**Phospholipid species in human A549 lung cancer cells after inducible NRF2 knockdown with wild-type or Neh4/5-mutant NRF2 rescue**

A549 non-small cell lung cancer cells carry a KEAP1 mutation that keeps the transcription factor NRF2 constitutively active, and they depend on it for growth. Here, doxycycline switches on a short hairpin RNA against endogenous NRF2, and each pool also carries a construct meant to replace it: luciferase as a control, full-length NRF2, or NRF2 with mutated Neh4 and Neh5 transactivation domains, which cannot bind the coactivators CBP/p300. Contrary to the usual view that NRF2 acts through CBP/p300 and enhanced glutathione synthesis, the study found that this mutant still supports growth, although CBP/p300 binding is needed for NRF2-driven glutathione accumulation. Each pool was grown with or without doxycycline, and phosphatidylcholines, phosphatidylethanolamines and their lyso forms were measured in whole-cell extracts.

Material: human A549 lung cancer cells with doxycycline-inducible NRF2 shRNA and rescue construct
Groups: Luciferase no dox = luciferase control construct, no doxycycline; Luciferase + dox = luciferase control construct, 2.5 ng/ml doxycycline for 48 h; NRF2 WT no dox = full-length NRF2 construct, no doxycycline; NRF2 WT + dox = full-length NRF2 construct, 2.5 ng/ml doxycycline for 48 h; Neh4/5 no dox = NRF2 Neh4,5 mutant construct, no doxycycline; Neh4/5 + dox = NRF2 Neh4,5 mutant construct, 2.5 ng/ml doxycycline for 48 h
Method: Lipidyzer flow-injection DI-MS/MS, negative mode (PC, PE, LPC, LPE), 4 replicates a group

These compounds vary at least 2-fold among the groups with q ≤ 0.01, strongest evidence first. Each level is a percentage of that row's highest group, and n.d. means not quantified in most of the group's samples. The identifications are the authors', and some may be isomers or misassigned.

{"compound": "PC 18:0_22:1", "Luciferase no dox": 34, "Luciferase + dox": 43, "NRF2 WT no dox": 42, "NRF2 WT + dox": 100, "Neh4/5 no dox": 33, "Neh4/5 + dox": 36}
{"compound": "PC 16:0_22:1", "Luciferase no dox": 50, "Luciferase + dox": 56, "NRF2 WT no dox": 54, "NRF2 WT + dox": 100, "Neh4/5 no dox": 43, "Neh4/5 + dox": 44}
{"compound": "PE O-16:0_22:2", "Luciferase no dox": 77, "Luciferase + dox": 86, "NRF2 WT no dox": 100, "NRF2 WT + dox": 56, "Neh4/5 no dox": 77, "Neh4/5 + dox": 42}
{"compound": "PE P-18:0_18:2", "Luciferase no dox": 56, "Luciferase + dox": 47, "NRF2 WT no dox": 53, "NRF2 WT + dox": 100, "Neh4/5 no dox": 55, "Neh4/5 + dox": 60}
{"compound": "PE O-18:0_22:6", "Luciferase no dox": 99, "Luciferase + dox": 87, "NRF2 WT no dox": 100, "NRF2 WT + dox": 71, "Neh4/5 no dox": 59, "Neh4/5 + dox": 45}
{"compound": "PE P-18:0_22:6", "Luciferase no dox": 100, "Luciferase + dox": 97, "NRF2 WT no dox": 98, "NRF2 WT + dox": 73, "Neh4/5 no dox": 58, "Neh4/5 + dox": 47}
{"compound": "PE O-16:0_22:6", "Luciferase no dox": 100, "Luciferase + dox": 92, "NRF2 WT no dox": 91, "NRF2 WT + dox": 52, "Neh4/5 no dox": 62, "Neh4/5 + dox": 48}
{"compound": "PE 18:2_22:1", "Luciferase no dox": 40, "Luciferase + dox": 100, "NRF2 WT no dox": 60, "NRF2 WT + dox": 100, "Neh4/5 no dox": 80, "Neh4/5 + dox": 89}
{"compound": "PE P-18:0_22:1", "Luciferase no dox": 70, "Luciferase + dox": 70, "NRF2 WT no dox": 73, "NRF2 WT + dox": 100, "Neh4/5 no dox": 53, "Neh4/5 + dox": 43}
{"compound": "PC 12:0_20:4", "Luciferase no dox": 39, "Luciferase + dox": 100, "NRF2 WT no dox": 63, "NRF2 WT + dox": 69, "Neh4/5 no dox": 56, "Neh4/5 + dox": 63}
{"compound": "PE O-18:0_22:4", "Luciferase no dox": 82, "Luciferase + dox": 87, "NRF2 WT no dox": 100, "NRF2 WT + dox": 79, "Neh4/5 no dox": 62, "Neh4/5 + dox": 50}
{"compound": "PC 18:1_22:1", "Luciferase no dox": 52, "Luciferase + dox": 65, "NRF2 WT no dox": 65, "NRF2 WT + dox": 100, "Neh4/5 no dox": 48, "Neh4/5 + dox": 50}
{"compound": "PC 18:0_20:0", "Luciferase no dox": 70, "Luciferase + dox": 100, "NRF2 WT no dox": 82, "NRF2 WT + dox": 67, "Neh4/5 no dox": 59, "Neh4/5 + dox": 50}
{"compound": "PE P-18:0_18:4", "Luciferase no dox": 45, "Luciferase + dox": 68, "NRF2 WT no dox": 55, "NRF2 WT + dox": 100, "Neh4/5 no dox": 64, "Neh4/5 + dox": 63}
{"compound": "PE 16:0_22:1", "Luciferase no dox": 46, "Luciferase + dox": 73, "NRF2 WT no dox": 55, "NRF2 WT + dox": 100, "Neh4/5 no dox": 50, "Neh4/5 + dox": 55}
{"compound": "PE O-18:0_22:2", "Luciferase no dox": 70, "Luciferase + dox": 80, "NRF2 WT no dox": 100, "NRF2 WT + dox": 63, "Neh4/5 no dox": 63, "Neh4/5 + dox": 43}
{"compound": "PE O-16:0_20:1", "Luciferase no dox": 92, "Luciferase + dox": 68, "NRF2 WT no dox": 100, "NRF2 WT + dox": 63, "Neh4/5 no dox": 77, "Neh4/5 + dox": 48}
{"compound": "PE 14:0_20:1", "Luciferase no dox": 37, "Luciferase + dox": 100, "NRF2 WT no dox": 55, "NRF2 WT + dox": 82, "Neh4/5 no dox": 55, "Neh4/5 + dox": 73}
{"compound": "LPC 20:0", "Luciferase no dox": 50, "Luciferase + dox": 100, "NRF2 WT no dox": 75, "NRF2 WT + dox": 100, "Neh4/5 no dox": 75, "Neh4/5 + dox": 75}
{"compound": "PC 12:0_20:3", "Luciferase no dox": 42, "Luciferase + dox": 100, "NRF2 WT no dox": 66, "NRF2 WT + dox": 83, "Neh4/5 no dox": 67, "Neh4/5 + dox": 67}
{"compound": "PE O-18:0_22:1", "Luciferase no dox": 85, "Luciferase + dox": 80, "NRF2 WT no dox": 100, "NRF2 WT + dox": 95, "Neh4/5 no dox": 70, "Neh4/5 + dox": 45}
{"compound": "PC 18:0_18:4", "Luciferase no dox": 48, "Luciferase + dox": 82, "NRF2 WT no dox": 74, "NRF2 WT + dox": 100, "Neh4/5 no dox": 67, "Neh4/5 + dox": 59}
{"compound": "PC 18:0_22:2", "Luciferase no dox": 49, "Luciferase + dox": 76, "NRF2 WT no dox": 63, "NRF2 WT + dox": 100, "Neh4/5 no dox": 56, "Neh4/5 + dox": 51}
{"compound": "PE 14:0_20:2", "Luciferase no dox": 41, "Luciferase + dox": 100, "NRF2 WT no dox": 59, "NRF2 WT + dox": 76, "Neh4/5 no dox": 65, "Neh4/5 + dox": 65}
{"compound": "PE O-16:0_22:1", "Luciferase no dox": 80, "Luciferase + dox": 70, "NRF2 WT no dox": 100, "NRF2 WT + dox": 73, "Neh4/5 no dox": 70, "Neh4/5 + dox": 45}
{"compound": "PC 12:0_18:2", "Luciferase no dox": 47, "Luciferase + dox": 100, "NRF2 WT no dox": 58, "NRF2 WT + dox": 76, "Neh4/5 no dox": 66, "Neh4/5 + dox": 60}
{"compound": "PC 18:2_22:4", "Luciferase no dox": 45, "Luciferase + dox": 100, "NRF2 WT no dox": 52, "NRF2 WT + dox": 76, "Neh4/5 no dox": 56, "Neh4/5 + dox": 50}
{"compound": "PC 17:0_20:5", "Luciferase no dox": 46, "Luciferase + dox": 100, "NRF2 WT no dox": 66, "NRF2 WT + dox": 83, "Neh4/5 no dox": 60, "Neh4/5 + dox": 57}
{"compound": "PC 18:2_22:5", "Luciferase no dox": 49, "Luciferase + dox": 100, "NRF2 WT no dox": 70, "NRF2 WT + dox": 71, "Neh4/5 no dox": 56, "Neh4/5 + dox": 51}
{"compound": "PE 18:1_18:4", "Luciferase no dox": 50, "Luciferase + dox": 89, "NRF2 WT no dox": 50, "NRF2 WT + dox": 100, "Neh4/5 no dox": 61, "Neh4/5 + dox": 67}
{"compound": "PC 14:0_22:1", "Luciferase no dox": 50, "Luciferase + dox": 91, "NRF2 WT no dox": 68, "NRF2 WT + dox": 100, "Neh4/5 no dox": 68, "Neh4/5 + dox": 64}
{"compound": "PC 18:2_14:1", "Luciferase no dox": 43, "Luciferase + dox": 100, "NRF2 WT no dox": 53, "NRF2 WT + dox": 57, "Neh4/5 no dox": 64, "Neh4/5 + dox": 61}
{"compound": "PC 15:0_20:3", "Luciferase no dox": 48, "Luciferase + dox": 100, "NRF2 WT no dox": 58, "NRF2 WT + dox": 66, "Neh4/5 no dox": 57, "Neh4/5 + dox": 59}
{"compound": "LPE 15:0", "Luciferase no dox": 41, "Luciferase + dox": 100, "NRF2 WT no dox": 82, "NRF2 WT + dox": 82, "Neh4/5 no dox": 82, "Neh4/5 + dox": 82}
{"compound": "LPE 22:4", "Luciferase no dox": 50, "Luciferase + dox": 100, "NRF2 WT no dox": 100, "NRF2 WT + dox": 100, "Neh4/5 no dox": 100, "Neh4/5 + dox": 100}

Several species carrying a 22:1 chain, such as PC 18:0_22:1, PC 16:0_22:1 and PC 18:1_22:1, peak in full-length NRF2 cells given doxycycline. Ether-linked and plasmalogen PEs with 22:6, such as PE O-16:0_22:6 and PE P-18:0_22:6, are lower in the doxycycline-treated full-length NRF2 pool and in both Neh4/5-mutant groups. Because the Neh4/5 groups differ in the same way with or without doxycycline, part of this may reflect the separately derived polyclonal pool rather than the induced knockdown.